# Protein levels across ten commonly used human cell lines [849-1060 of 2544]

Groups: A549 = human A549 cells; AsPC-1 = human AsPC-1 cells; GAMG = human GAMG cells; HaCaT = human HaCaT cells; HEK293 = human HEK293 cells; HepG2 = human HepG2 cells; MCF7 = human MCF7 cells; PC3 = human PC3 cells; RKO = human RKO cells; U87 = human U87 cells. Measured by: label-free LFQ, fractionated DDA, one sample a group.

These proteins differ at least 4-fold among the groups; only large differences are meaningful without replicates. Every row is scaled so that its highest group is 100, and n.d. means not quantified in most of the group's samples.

| Gene | Protein | A549 | AsPC-1 | GAMG | HaCaT | HEK293 | HepG2 | MCF7 | PC3 | RKO | U87 |
| --- | --- | --- | --- | --- | --- | --- | --- | --- | --- | --- | --- |
| SIPA1L3 | Signal-induced proliferation-associated 1-like protein 3 | 100 | 42 | 19 | 27 | 8 | 10 | 28 | 14 | 5 | 66 |
| CLIC3 | Chloride intracellular channel protein 3 | n.d. | 40 | <1 | 15 | n.d. | n.d. | 100 | 4 | n.d. | n.d. |
| APOBEC3C | DNA dC->dU-editing enzyme APOBEC-3C | 11 | 13 | 14 | 7 | 8 | 3 | n.d. | 100 | 6 | 6 |
| LPCAT1 | Lysophosphatidylcholine acyltransferase 1 | 31 | 45 | 47 | 40 | 42 | 26 | 100 | 97 | 86 | 20 |
| FUT8 | Alpha-(1,6)-fucosyltransferase | 7 | 7 | 17 | 7 | <1 | 2 | 49 | 100 | 3 | 97 |
| LAMP2 | Lysosome-associated membrane glycoprotein 2 | 48 | 60 | 92 | 32 | 24 | 83 | 58 | 47 | 26 | 100 |
| TARS2 | Threonine--tRNA ligase, mitochondrial | 37 | 28 | 14 | 38 | 100 | 75 | 62 | 60 | 40 | 36 |
| SMAD3 | Mothers against decapentaplegic homolog 3 | 56 | 8 | 100 | 35 | 14 | 12 | 14 | 33 | 6 | 12 |
| MTUS1 | Microtubule-associated tumor suppressor 1 | 100 | <1 | n.d. | 1 | <1 | 11 | <1 | <1 | n.d. | n.d. |
| HERC4 | Probable E3 ubiquitin-protein ligase HERC4 | 75 | 68 | 100 | 50 | 23 | 18 | 64 | 87 | 27 | 83 |
| NAGK | N-acetyl-D-glucosamine kinase | 74 | 43 | 100 | 47 | 21 | 29 | 52 | 76 | 48 | 84 |
| OGT | UDP-N-acetylglucosamine--peptide N-acetylglucosaminyltransferase 110 kDa subunit | 80 | 79 | 54 | 88 | 72 | 14 | 83 | 91 | 100 | 63 |
| QNG1 | Queuosine 5'-phosphate N-glycosylase/hydrolase | 47 | 50 | 12 | 38 | 18 | 100 | 53 | 20 | 46 | 67 |
| PTK7 | Inactive tyrosine-protein kinase 7 | 2 | 49 | 51 | 40 | 42 | 100 | 4 | 13 | 29 | n.d. |
| SH3BP1 | SH3 domain-binding protein 1 | <1 | 45 | <1 | 100 | 7 | 24 | 44 | 8 | 36 | n.d. |
| TPX2 | Targeting protein for Xklp2 | 30 | 65 | 86 | 100 | 58 | 4 | 44 | 64 | 96 | 56 |
| ABHD11 | sn-1-specific diacylglycerol lipase ABHD11 | 19 | 30 | 46 | 29 | 15 | 14 | 100 | 34 | 26 | 43 |
| PTGFRN | Prostaglandin F2 receptor negative regulator | 33 | 71 | 67 | 76 | 61 | 4 | 100 | n.d. | 31 | 32 |
| CBR3 | Carbonyl reductase [NADPH] 3 | 45 | 48 | 46 | 81 | 33 | 15 | 53 | 100 | 39 | 57 |
| SUPV3L1 | ATP-dependent RNA helicase SUPV3L1, mitochondrial | 39 | 45 | 21 | 43 | 66 | 56 | 39 | 100 | 65 | 42 |
| FNDC3B | Fibronectin type III domain-containing protein 3B | 24 | 25 | 24 | 11 | 3 | 100 | 10 | 16 | 9 | 40 |
| GTF3C5 | General transcription factor 3C polypeptide 5 | 48 | 45 | 24 | 38 | 70 | 55 | 60 | 26 | 100 | 36 |
| EHBP1 | EH domain-binding protein 1 | 48 | 15 | 5 | 20 | 12 | 100 | 8 | 14 | 2 | 11 |
| PNPLA6 | Patatin-like phospholipase domain-containing protein 6 | 33 | 22 | 19 | 20 | 7 | 27 | 18 | 100 | 18 | 41 |
| GALE | UDP-glucose 4-epimerase | 71 | 66 | 75 | 100 | 10 | 94 | 50 | 48 | 39 | 44 |
| RAB32 | Ras-related protein Rab-32 | 21 | 17 | 66 | 36 | 17 | 29 | 5 | 33 | n.d. | 100 |
| CCDC124 | Coiled-coil domain-containing protein 124 | 57 | 76 | 44 | 31 | 82 | 20 | 69 | 88 | 100 | 100 |
| PARP4 | Protein mono-ADP-ribosyltransferase PARP4 | 67 | 43 | 53 | 53 | 2 | 8 | 8 | 22 | 26 | 100 |
| HEXIM1 | Protein HEXIM1 | 100 | 53 | 18 | 32 | 30 | 63 | 37 | 53 | 41 | 21 |
| NT5C2 | Cytosolic purine 5'-nucleotidase | 74 | 91 | 46 | 47 | 23 | 57 | 82 | 100 | 15 | 43 |
| CA12 | Carbonic anhydrase 12 | 100 | n.d. | 5 | n.d. | n.d. | n.d. | 13 | n.d. | n.d. | 6 |
| ECE1 | Endothelin-converting enzyme 1 | 32 | 24 | 100 | 12 | 8 | 5 | 25 | 23 | 9 | 69 |
| GALNT2 | Polypeptide N-acetylgalactosaminyltransferase 2 | 100 | 76 | 92 | 74 | 27 | 95 | 33 | 100 | 15 | 79 |
| CEACAM1 | Cell adhesion molecule CEACAM1 | 4 | 3 | n.d. | 3 | n.d. | 100 | 2 | n.d. | n.d. | n.d. |
| NKRF | NF-kappa-B-repressing factor | 53 | 46 | 32 | 42 | 93 | 46 | 100 | 46 | 50 | 24 |
| BRD2 | Bromodomain-containing protein 2 | 24 | 33 | 34 | 33 | 100 | 18 | 27 | 25 | 41 | 16 |
| TP53 | Cellular tumor antigen p53 | n.d. | n.d. | 16 | 50 | 100 | n.d. | <1 | n.d. | n.d. | n.d. |
| EXD2 | Exonuclease 3'-5' domain-containing protein 2 | 12 | 13 | 8 | 10 | 16 | 6 | 25 | 100 | 7 | n.d. |
| HGH1 | Protein HGH1 homolog | 27 | 31 | 25 | 29 | 25 | 11 | 33 | 67 | 100 | 28 |
| AKAP9 | A-kinase anchor protein 9 | 64 | 63 | 71 | 47 | 69 | 54 | 100 | 63 | 16 | 79 |
| ARSB | Arylsulfatase B | 4 | 1 | 1 | <1 | 1 | 100 | 3 | 1 | <1 | 4 |
| TCIRG1 | V-type proton ATPase 116 kDa subunit a 3 | 17 | 40 | 38 | 20 | 2 | 15 | 5 | 52 | 14 | 100 |
| COBLL1 | Cordon-bleu WH2 repeat protein like 1 | 2 | 4 | n.d. | 47 | 4 | 100 | 14 | 1 | n.d. | n.d. |
| FDFT1 | Squalene synthase | 23 | 57 | 100 | 21 | 36 | 98 | 55 | n.d. | 25 | 3 |
| TRIP11 | Thyroid receptor-interacting protein 11 | 43 | 40 | 28 | 65 | 24 | 36 | 100 | 50 | 25 | 56 |
| PLS1 | Plastin-1 | 100 | 55 | 44 | 45 | 60 | 40 | 79 | 64 | 36 | <1 |
| SYNJ2BP | Synaptojanin-2-binding protein | 32 | 32 | 32 | 27 | 24 | 38 | 43 | 100 | 16 | 47 |
| SEC24D | Protein transport protein Sec24D | 22 | 29 | 39 | 16 | 14 | 55 | 45 | 31 | 34 | 100 |
| RPS6KB1 | Ribosomal protein S6 kinase beta-1 | 17 | 17 | 14 | 5 | 23 | 14 | 100 | 21 | 11 | 8 |
| RTN3 | Reticulon-3 | 65 | 90 | 82 | 64 | 47 | 21 | 73 | 100 | 68 | 77 |
| ATAD2 | ATPase family AAA domain-containing protein 2 | 31 | 60 | 29 | 48 | 41 | 25 | 100 | 27 | 77 | 17 |
| EIF4EBP1 | Eukaryotic translation initiation factor 4E-binding protein 1 | 31 | 20 | 20 | 20 | 71 | 100 | 58 | 27 | 25 | 54 |
| CYP24A1 | 1,25-dihydroxyvitamin D(3) 24-hydroxylase, mitochondrial | 100 | n.d. | n.d. | n.d. | <1 | <1 | 8 | n.d. | n.d. | n.d. |
| CD151 | CD151 antigen | 100 | 24 | 98 | 54 | 14 | 28 | 20 | 92 | 38 | 90 |
| KMT2C | Histone-lysine N-methyltransferase 2C | 8 | <1 | 20 | 4 | 20 | 8 | 100 | 21 | 15 | 21 |
| PECR | Peroxisomal trans-2-enoyl-CoA reductase | 12 | <1 | <1 | <1 | 1 | 100 | 1 | <1 | n.d. | n.d. |
| PODXL | Podocalyxin | 25 | 35 | 11 | 28 | 7 | <1 | 37 | 100 | 8 | 17 |
| BCAT2 | Branched-chain-amino-acid aminotransferase, mitochondrial | 100 | 70 | 25 | 31 | 52 | n.d. | 57 | 31 | 74 | 11 |
| GNPNAT1 | Glucosamine 6-phosphate N-acetyltransferase | 32 | 44 | 36 | 22 | 46 | 57 | 64 | 100 | 36 | 32 |
| ASL | Argininosuccinate lyase | 14 | 31 | 28 | 27 | 9 | 100 | 39 | 25 | 19 | 26 |
| AASS | Alpha-aminoadipic semialdehyde synthase, mitochondrial | n.d. | 5 | 4 | 6 | 26 | 100 | n.d. | n.d. | 31 | 7 |
| KIAA1671 | Uncharacterized protein KIAA1671 | 19 | 100 | 6 | 55 | 11 | 6 | 20 | 18 | 14 | 11 |
| GUK1 | Guanylate kinase | 16 | 37 | 24 | 42 | 31 | 22 | 25 | 100 | 37 | 26 |
| SYTL2 | Synaptotagmin-like protein 2 | 3 | 3 | 1 | 2 | n.d. | n.d. | 100 | 16 | n.d. | <1 |
| CREBZF | CREB/ATF bZIP transcription factor | 12 | 13 | 100 | 28 | 17 | n.d. | 9 | n.d. | 49 | 4 |
| STXBP1 | Syntaxin-binding protein 1 | 29 | 31 | 64 | 8 | 23 | 16 | 23 | 32 | 62 | 100 |
| GALM | Galactose mutarotase | 43 | n.d. | 13 | 10 | 15 | 100 | n.d. | 30 | 7 | 19 |
| GYG1 | Glycogenin-1 | 39 | 31 | 36 | 29 | 31 | 39 | 100 | 24 | 30 | 47 |
| PAWR | PRKC apoptosis WT1 regulator protein | 74 | 55 | 59 | 100 | 21 | 46 | 64 | 31 | 34 | 15 |
| FKBP11 | Peptidyl-prolyl cis-trans isomerase FKBP11 | 18 | 20 | n.d. | 27 | n.d. | 20 | 29 | n.d. | 100 | 3 |
| RIC8A | Chaperone Ric-8A | 53 | 38 | 100 | 67 | 31 | 25 | 33 | 80 | 98 | 74 |
| CDC123 | Translation initiation factor eIF2 assembly protein | 23 | 27 | 29 | 38 | 24 | 15 | 13 | 16 | 100 | 17 |
| ANP32E | Acidic leucine-rich nuclear phosphoprotein 32 family member E | 49 | 48 | 33 | 24 | 100 | 42 | 53 | 30 | 43 | 31 |
| MRRF | Ribosome-recycling factor, mitochondrial | 41 | 31 | 19 | 100 | 28 | 31 | 40 | 14 | 41 | 36 |
| SH3BP4 | SH3 domain-binding protein 4 | 25 | 12 | 100 | 16 | 2 | 18 | 7 | 3 | <1 | 12 |
| ERAP2 | Endoplasmic reticulum aminopeptidase 2 | n.d. | <1 | 100 | n.d. | n.d. | 8 | n.d. | 3 | 7 | 29 |
| MAP1S | Microtubule-associated protein 1S | 34 | 28 | 42 | 24 | 35 | 42 | 16 | 47 | 44 | 100 |
| TIMM8B | Mitochondrial import inner membrane translocase subunit Tim8 B | 18 | 42 | 25 | 18 | 100 | 43 | 10 | 57 | 45 | 23 |
| ACOX1 | Peroxisomal acyl-coenzyme A oxidase 1 | 31 | 54 | 32 | 22 | 14 | 100 | 31 | 72 | 33 | 3 |
| SMARCA1 | SWI/SNF-related matrix-associated actin-dependent regulator of chromatin subfamily A member 1 | 39 | 19 | 73 | 19 | 10 | 100 | n.d. | 67 | n.d. | 34 |
| GLUL | Glutamine synthetase | 11 | 24 | 16 | 40 | 100 | 76 | 25 | 83 | 20 | 6 |
| SCO1 | Protein SCO1 homolog, mitochondrial | 100 | 29 | 19 | 68 | 59 | 92 | 46 | 16 | 63 | 63 |
| ABCC3 | ATP-binding cassette sub-family C member 3 | 100 | 4 | n.d. | 9 | n.d. | 3 | 17 | 7 | n.d. | n.d. |
| COX7C | Cytochrome c oxidase subunit 7C, mitochondrial | 52 | 38 | 22 | 40 | 84 | 100 | 55 | 28 | 48 | 56 |
| ERAP1 | Endoplasmic reticulum aminopeptidase 1 | 35 | 91 | 100 | 60 | 3 | 63 | 32 | 30 | 12 | 27 |
| MAN1A1 | Mannosyl-oligosaccharide 1,2-alpha-mannosidase IA | n.d. | n.d. | 10 | n.d. | 13 | 100 | 4 | 9 | n.d. | 13 |
| IFIT3 | Interferon-induced protein with tetratricopeptide repeats 3 | <1 | 100 | 11 | 27 | n.d. | n.d. | n.d. | 11 | n.d. | n.d. |
| ASPSCR1 | Tether containing UBX domain for GLUT4 | 27 | 4 | 25 | 15 | 13 | 100 | 41 | 17 | 10 | 28 |
| CHAMP1 | Chromosome alignment-maintaining phosphoprotein 1 | 45 | 46 | 35 | 35 | 100 | 57 | 44 | 48 | 53 | 23 |
| NCOR2 | Nuclear receptor corepressor 2 | 100 | 47 | 60 | 45 | 20 | 3 | 60 | 82 | 5 | 25 |
| TPD52L1 | Tumor protein D53 | 23 | 23 | n.d. | 42 | 8 | n.d. | 100 | 8 | 8 | n.d. |
| ATP13A1 | Endoplasmic reticulum transmembrane helix translocase | 50 | 50 | 35 | 18 | 48 | 79 | 54 | 92 | 53 | 100 |
| NXN | Nucleoredoxin | 30 | 39 | 26 | 100 | 21 | 24 | 7 | 12 | 4 | n.d. |
| ZNRD2 | Protein ZNRD2 | 47 | 64 | 43 | 96 | 59 | 20 | 97 | 100 | 99 | 61 |
| PCNT | Pericentrin | 19 | 24 | 41 | 24 | 100 | 2 | 23 | 26 | 4 | 16 |
| ZNF598 | E3 ubiquitin-protein ligase ZNF598 | 45 | 44 | 29 | 47 | 100 | 23 | 48 | 47 | 75 | 46 |
| SLFN5 | Schlafen family member 5 | 12 | 22 | 7 | 77 | 2 | <1 | <1 | 27 | 18 | 100 |
| FERMT1 | Fermitin family homolog 1 | 9 | 22 | <1 | 100 | <1 | 21 | 1 | 26 | 36 | 2 |
| FILIP1L | Filamin A-interacting protein 1-like | 10 | 25 | 26 | 64 | 41 | 100 | 19 | 38 | 28 | 32 |
| ERGIC3 | Endoplasmic reticulum-Golgi intermediate compartment protein 3 | 38 | 18 | 46 | 32 | 26 | 31 | 29 | 100 | 25 | 51 |
| MYO9B | Unconventional myosin-IXb | 34 | 40 | 53 | 32 | 23 | 20 | 25 | 55 | 54 | 100 |
| POLD1 | DNA polymerase delta catalytic subunit | 74 | 100 | 38 | 69 | 99 | 19 | 44 | 45 | 48 | 34 |
| SULT2B1 | Sulfotransferase 2B1 | 40 | 100 | n.d. | 1 | n.d. | n.d. | 34 | n.d. | n.d. | n.d. |
| FAM169A | Soluble lamin-associated protein of 75 kDa | 11 | 15 | 18 | 9 | 27 | 100 | 7 | <1 | 13 | n.d. |
| PAK4 | Serine/threonine-protein kinase PAK 4 | 100 | 47 | 44 | 27 | 39 | 24 | 84 | 30 | 27 | 52 |
| MRPL45 | Large ribosomal subunit protein mL45 | 60 | 27 | 11 | 33 | 40 | 100 | 29 | 14 | 25 | 31 |
| TMT1A | Thiol S-methyltransferase TMT1A | n.d. | 2 | 1 | 10 | 22 | 100 | <1 | n.d. | n.d. | 8 |
| CAV2 | Caveolin-2 | 51 | 72 | 100 | 91 | 1 | 2 | 1 | 13 | 1 | 8 |
| CIP2A | Protein CIP2A | 37 | 29 | 100 | 59 | 47 | 3 | 27 | 60 | 54 | 63 |
| LUZP1 | Leucine zipper protein 1 | 56 | 100 | 90 | 75 | 25 | 22 | 15 | 80 | 78 | 49 |
| HELZ2 | 3'-5' exoribonuclease HELZ2 | 7 | 100 | 28 | 22 | 6 | 17 | 22 | 16 | 10 | 2 |
| HIP1R | Huntingtin-interacting protein 1-related protein | 23 | 64 | 57 | 71 | 38 | 38 | 100 | 27 | 47 | 7 |
| HEXA | Beta-hexosaminidase subunit alpha | 68 | 13 | 7 | 43 | 59 | 100 | 81 | 6 | 31 | 50 |
| CCDC9B | Coiled-coil domain-containing protein 9B | 4 | 14 | 32 | 100 | 1 | 15 | 6 | 36 | 17 | 30 |
| LANCL1 | Glutathione S-transferase LANCL1 | 82 | 26 | 58 | 41 | 75 | 100 | 49 | 58 | 20 | 65 |
| MID1 | E3 ubiquitin-protein ligase Midline-1 | 100 | 26 | 39 | 17 | 15 | n.d. | 3 | 3 | n.d. | 23 |
| KIFBP | KIF-binding protein | 48 | 62 | 68 | 47 | 75 | 19 | 38 | 100 | 38 | 47 |
| VAMP8 | Vesicle-associated membrane protein 8 | 17 | 100 | 4 | 44 | 8 | 58 | 81 | 91 | 4 | n.d. |
| TATDN1 | Deoxyribonuclease TATDN1 | 37 | 26 | 24 | 37 | 22 | 20 | 100 | 44 | 31 | 37 |
| MAOA | Amine oxidase [flavin-containing] A | 3 | 38 | n.d. | 93 | 9 | 100 | 6 | 5 | n.d. | 21 |
| QDPR | Dihydropteridine reductase | 53 | 28 | 41 | 25 | 15 | 100 | 16 | 26 | 63 | 59 |
| SERPINE1 | Plasminogen activator inhibitor 1 | 14 | 9 | 67 | <1 | n.d. | 3 | n.d. | 4 | 100 | 82 |
| SPATS2L | SPATS2-like protein | 49 | 49 | 38 | 100 | 20 | 91 | 33 | 82 | 31 | 44 |
| HEBP1 | Heme-binding protein 1 | 66 | 3 | 41 | 63 | 33 | 50 | 55 | 55 | 45 | 100 |
| H1-1 | Histone H1.1 | n.d. | 100 | <1 | 44 | 7 | n.d. | n.d. | n.d. | n.d. | 14 |
| CXADR | Coxsackievirus and adenovirus receptor | 16 | 12 | 3 | 16 | 19 | 100 | <1 | n.d. | n.d. | <1 |
| AGT | Angiotensinogen | n.d. | <1 | n.d. | n.d. | n.d. | 100 | n.d. | n.d. | n.d. | n.d. |
| SELENBP1 | Methanethiol oxidase | 56 | <1 | n.d. | <1 | 46 | 89 | 74 | 100 | n.d. | n.d. |
| AKAP13 | A-kinase anchor protein 13 | 91 | 35 | 66 | 100 | 34 | 20 | 34 | 35 | 13 | 39 |
| ITGB6 | Integrin beta-6 | 78 | 31 | 70 | 48 | 13 | 49 | 22 | 100 | 81 | 98 |
| PRNP | Major prion protein | 40 | 40 | 64 | 63 | 2 | 100 | 10 | 71 | 7 | 38 |
| IQCB1 | IQ calmodulin-binding motif-containing protein 1 | <1 | 3 | 3 | <1 | 100 | 2 | 7 | 3 | 2 | n.d. |
| LMCD1 | LIM and cysteine-rich domains protein 1 | 100 | n.d. | 2 | n.d. | <1 | 1 | <1 | n.d. | n.d. | n.d. |
| MBOAT7 | Membrane-bound acylglycerophosphatidylinositol O-acyltransferase MBOAT7 | 68 | 90 | 36 | 91 | 13 | 35 | 43 | 100 | 46 | 93 |
| SEL1L | Protein sel-1 homolog 1 | 44 | 47 | 56 | 23 | 23 | 100 | 82 | 61 | 32 | 53 |
| TGM1 | Protein-glutamine gamma-glutamyltransferase K | n.d. | 100 | n.d. | 18 | n.d. | n.d. | 10 | n.d. | n.d. | n.d. |
| P4HA2 | Prolyl 4-hydroxylase subunit alpha-2 | 63 | 23 | 100 | 50 | 27 | 35 | 51 | 68 | 22 | 60 |
| GSTA1/GSTA2/GSTA3 | Glutathione S-transferase A1 | n.d. | n.d. | n.d. | n.d. | <1 | 100 | n.d. | n.d. | n.d. | n.d. |
| CD99 | CD99 antigen | 37 | 11 | 42 | 1 | 24 | 100 | 32 | 21 | 31 | 13 |
| IGSF1 | Immunoglobulin superfamily member 1 | n.d. | n.d. | n.d. | n.d. | n.d. | 100 | <1 | n.d. | n.d. | n.d. |
| PPM1A | Protein phosphatase 1A | 52 | 24 | 34 | 38 | 49 | 40 | 67 | 100 | 42 | 49 |
| GGCX | Vitamin K-dependent gamma-carboxylase | 19 | 19 | 14 | 19 | 13 | 100 | 14 | 14 | n.d. | 8 |
| SNX9 | Sorting nexin-9 | 33 | 7 | 91 | 29 | 98 | 56 | 23 | 51 | 37 | 100 |
| CADM1 | Cell adhesion molecule 1 | 47 | 3 | 79 | 1 | 54 | 100 | 5 | n.d. | 4 | n.d. |
| GNG12 | Guanine nucleotide-binding protein G(I)/G(S)/G(O) subunit gamma-12 | 100 | 47 | 38 | 33 | 25 | n.d. | 18 | 25 | 24 | 54 |
| LEMD2 | LEM domain-containing protein 2 | 54 | 54 | 100 | 59 | 30 | 93 | 34 | 57 | 19 | 69 |
| PPP1R14B | Protein phosphatase 1 regulatory subunit 14B | 29 | 50 | 44 | 45 | 50 | 13 | 77 | 100 | 67 | 46 |
| SYNM | Synemin | 66 | n.d. | 100 | n.d. | <1 | n.d. | n.d. | 22 | 5 | 13 |
| SASH1 | SAM and SH3 domain-containing protein 1 | 21 | 20 | 50 | 10 | 21 | 11 | 13 | 48 | 7 | 100 |
| RAB31 | Ras-related protein Rab-31 | 12 | 43 | 100 | 3 | 6 | 3 | 11 | 3 | n.d. | 78 |
| IPO8 | Importin-8 | 30 | 27 | 56 | 40 | 100 | 23 | 25 | 33 | 92 | 44 |
| TXLNG | Gamma-taxilin | 20 | 58 | 44 | 22 | 100 | 36 | 34 | 33 | 83 | 28 |
| F11R | Junctional adhesion molecule A | 17 | 80 | 2 | 100 | 6 | 49 | 45 | 21 | n.d. | <1 |
| SH3KBP1 | SH3 domain-containing kinase-binding protein 1 | 100 | 86 | 98 | 4 | 6 | 16 | 11 | 47 | 3 | 77 |
| TNS4 | Tensin-4 | 11 | 100 | n.d. | 48 | n.d. | n.d. | n.d. | 2 | n.d. | n.d. |
| UFM1 | Ubiquitin-fold modifier 1 | 15 | 39 | 97 | 31 | 15 | n.d. | 28 | 33 | 35 | 100 |
| CRAT | Carnitine O-acetyltransferase | 48 | 10 | 50 | 12 | 8 | 100 | 3 | n.d. | 45 | 95 |
| UBE2C | Ubiquitin-conjugating enzyme E2 C | 28 | 50 | 100 | 84 | 55 | <1 | 86 | 68 | 65 | 40 |
| DDI2 | Protein DDI1 homolog 2 | 28 | 61 | 38 | 37 | 97 | 100 | 37 | 23 | 72 | 25 |
| TRIM47 | E3 ubiquitin-protein ligase TRIM47 | 84 | 52 | 100 | 57 | 8 | 65 | 11 | 75 | 10 | 75 |
| UBE2S | Ubiquitin-conjugating enzyme E2 S | 32 | 75 | 58 | 35 | 78 | 2 | 14 | 47 | 100 | 54 |
| RAD23A | UV excision repair protein RAD23 homolog A | 24 | 49 | 44 | 38 | 53 | 31 | 50 | 100 | 47 | 71 |
| SYNGR2 | Synaptogyrin-2 | 44 | 47 | 18 | 44 | 21 | 39 | 67 | 100 | 38 | 12 |
| SQLE | Squalene monooxygenase | 14 | 18 | 18 | 9 | 9 | 44 | 100 | 6 | 17 | 4 |
| ERCC6L | DNA excision repair protein ERCC-6-like | 58 | 48 | 100 | 45 | 42 | 11 | 50 | 80 | 69 | 60 |
| CDC42BPB | Serine/threonine-protein kinase MRCK beta | 100 | 60 | 45 | 57 | 36 | 25 | 85 | 49 | 28 | 66 |
| SPEN | Msx2-interacting protein | 30 | 38 | 33 | 31 | 100 | 21 | 28 | 11 | 33 | 21 |
| CDC42BPA | Serine/threonine-protein kinase MRCK alpha | 73 | 11 | 59 | 27 | 72 | 45 | 15 | 100 | 57 | 83 |
| SURF4 | Surfeit locus protein 4 | 64 | 32 | 49 | 62 | 24 | 100 | 40 | 30 | 92 | 78 |
| PPP1R18 | Phostensin | 16 | 37 | 67 | 52 | 3 | 2 | 8 | 46 | 100 | 73 |
| RRAS2 | Ras-related protein R-Ras2 | 74 | 25 | 100 | 75 | 40 | 48 | 26 | 41 | 22 | 64 |
| TRPS1 | Zinc finger transcription factor Trps1 | n.d. | n.d. | n.d. | n.d. | 10 | n.d. | 100 | 6 | n.d. | 4 |
| IRF2BP2 | Interferon regulatory factor 2-binding protein 2 | 95 | 73 | 52 | 100 | 60 | 98 | 34 | 34 | 45 | 20 |
| FMNL2 | Formin-like protein 2 | 23 | 24 | 28 | 12 | 13 | 100 | 6 | 15 | 13 | 61 |
| GMFB | Glia maturation factor beta | 41 | 8 | 42 | 10 | 46 | 42 | 61 | 100 | 48 | 91 |
| FARP1 | FERM, ARHGEF and pleckstrin domain-containing protein 1 | 14 | 1 | 5 | n.d. | 12 | 100 | 7 | 3 | 6 | 1 |
| TBC1D4 | TBC1 domain family member 4 | 26 | 3 | 13 | 31 | 64 | 100 | 17 | 44 | 37 | 23 |
| GALNT3 | Polypeptide N-acetylgalactosaminyltransferase 3 | n.d. | 45 | n.d. | 100 | 2 | n.d. | 61 | 9 | 1 | n.d. |
| SHMT1 | Serine hydroxymethyltransferase, cytosolic | 84 | 45 | 34 | 100 | 35 | 50 | 88 | 30 | 28 | 22 |
| FAM107B | Protein FAM107B | 100 | 17 | 10 | 8 | 8 | 10 | 6 | 32 | 9 | 1 |
| METTL13 | eEF1A lysine and N-terminal methyltransferase | 40 | 23 | 25 | 27 | 31 | 27 | 16 | 100 | 40 | 40 |
| NDUFS6 | NADH dehydrogenase [ubiquinone] iron-sulfur protein 6, mitochondrial | 56 | 39 | 27 | 45 | 48 | 100 | 45 | 23 | 26 | 43 |
| STRBP | Spermatid perinuclear RNA-binding protein | 39 | 19 | 50 | 38 | 86 | 42 | 61 | 41 | 100 | 33 |
| BST2 | Bone marrow stromal antigen 2 | n.d. | 70 | n.d. | n.d. | <1 | 10 | 23 | n.d. | 100 | n.d. |
| PYCR3 | Pyrroline-5-carboxylate reductase 3 | 62 | 33 | 40 | 50 | 30 | 12 | 96 | 70 | 100 | 55 |
| SYNE1 | Nesprin-1 | 88 | 47 | 64 | 25 | 83 | 22 | 43 | 67 | 63 | 100 |
| WBP2 | WW domain binding protein 2 | 50 | 25 | 100 | 11 | 37 | 15 | 39 | 54 | 26 | 67 |
| SEPTIN10 | Septin-10 | 61 | 34 | 78 | 66 | 23 | 19 | 14 | 100 | 38 | 64 |
| DGKA | Diacylglycerol kinase alpha | 11 | 50 | 5 | 100 | <1 | <1 | <1 | 22 | 11 | 5 |
| NIPSNAP2 | Protein NipSnap homolog 2 | 65 | 59 | 62 | 59 | 52 | 68 | 21 | 100 | 46 | 51 |
| LYPLA1 | Acyl-protein thioesterase 1 | 62 | 65 | 42 | 98 | 59 | 100 | 57 | 9 | 75 | 32 |
| COA3 | Cytochrome c oxidase assembly factor 3 homolog, mitochondrial | 81 | 57 | 59 | 21 | 44 | 100 | 21 | 31 | 46 | 46 |
| MICALL1 | MICAL-like protein 1 | 16 | 100 | 38 | 100 | 45 | 23 | 15 | 18 | 36 | 62 |
| HTATIP2 | Protein HTATIP2 | 100 | 28 | 28 | 62 | 5 | n.d. | 49 | 31 | 27 | n.d. |
| GDPD3 | Lysophospholipase D GDPD3 | n.d. | 100 | n.d. | 4 | n.d. | 3 | 46 | n.d. | n.d. | n.d. |
| ADAM10 | Disintegrin and metalloproteinase domain-containing protein 10 | 82 | 60 | 100 | 77 | 25 | 40 | 24 | 19 | 37 | 32 |
| CHDH | Choline dehydrogenase, mitochondrial | 8 | 6 | n.d. | n.d. | 11 | 100 | 22 | n.d. | 3 | n.d. |
| MGME1 | Mitochondrial genome maintenance exonuclease 1 | 29 | 25 | 28 | 36 | 33 | 100 | 22 | 22 | 35 | 20 |
| SETX | Probable helicase senataxin | 36 | 45 | 78 | 78 | 38 | 5 | 62 | 13 | 100 | 76 |
| FAM136A | Protein FAM136A | 43 | 22 | 22 | 15 | 64 | 100 | 92 | 38 | 33 | 42 |
| GPX1 | Glutathione peroxidase 1 | 18 | 100 | 18 | 27 | 42 | 27 | n.d. | 29 | 6 | 51 |
| AGL | Glycogen debranching enzyme | 48 | 91 | 50 | 62 | 100 | 66 | 49 | 33 | 81 | 6 |
| CADM4 | Cell adhesion molecule 4 | 8 | 100 | n.d. | 2 | 2 | 21 | n.d. | 3 | 5 | n.d. |
| PRXL2A | Peroxiredoxin-like 2A | 23 | 64 | <1 | 100 | 2 | 80 | 33 | n.d. | 15 | 47 |
| DNPH1 | 5-hydroxymethyl-dUMP N-hydrolase | 48 | 35 | <1 | 29 | 70 | 34 | 100 | 20 | 22 | 7 |
| A8KAL2 | Golgin subfamily A member 5 | 44 | 16 | 14 | 47 | 18 | 39 | 100 | 35 | 15 | 62 |
| UBE3C | Ubiquitin-protein ligase E3C | 57 | 50 | 100 | 47 | 50 | 24 | 57 | 77 | 74 | 100 |
| DHFR | Dihydrofolate reductase | 77 | 48 | 100 | 78 | 99 | 8 | 85 | 20 | 48 | 62 |
| DDB2 | DNA damage-binding protein 2 | 61 | 46 | 29 | 100 | 29 | 80 | 68 | 12 | 21 | 43 |
| TMEM97 | Sigma intracellular receptor 2 | 46 | 36 | 31 | 20 | 39 | 100 | 37 | 14 | n.d. | 9 |
| HEATR6 | HEAT repeat-containing protein 6 | 16 | 13 | 13 | 11 | 18 | 14 | 100 | 19 | 11 | 16 |
| TACC2 | Transforming acidic coiled-coil containing protein 2 | 78 | 18 | 17 | 100 | 2 | 25 | 17 | 25 | 21 | 7 |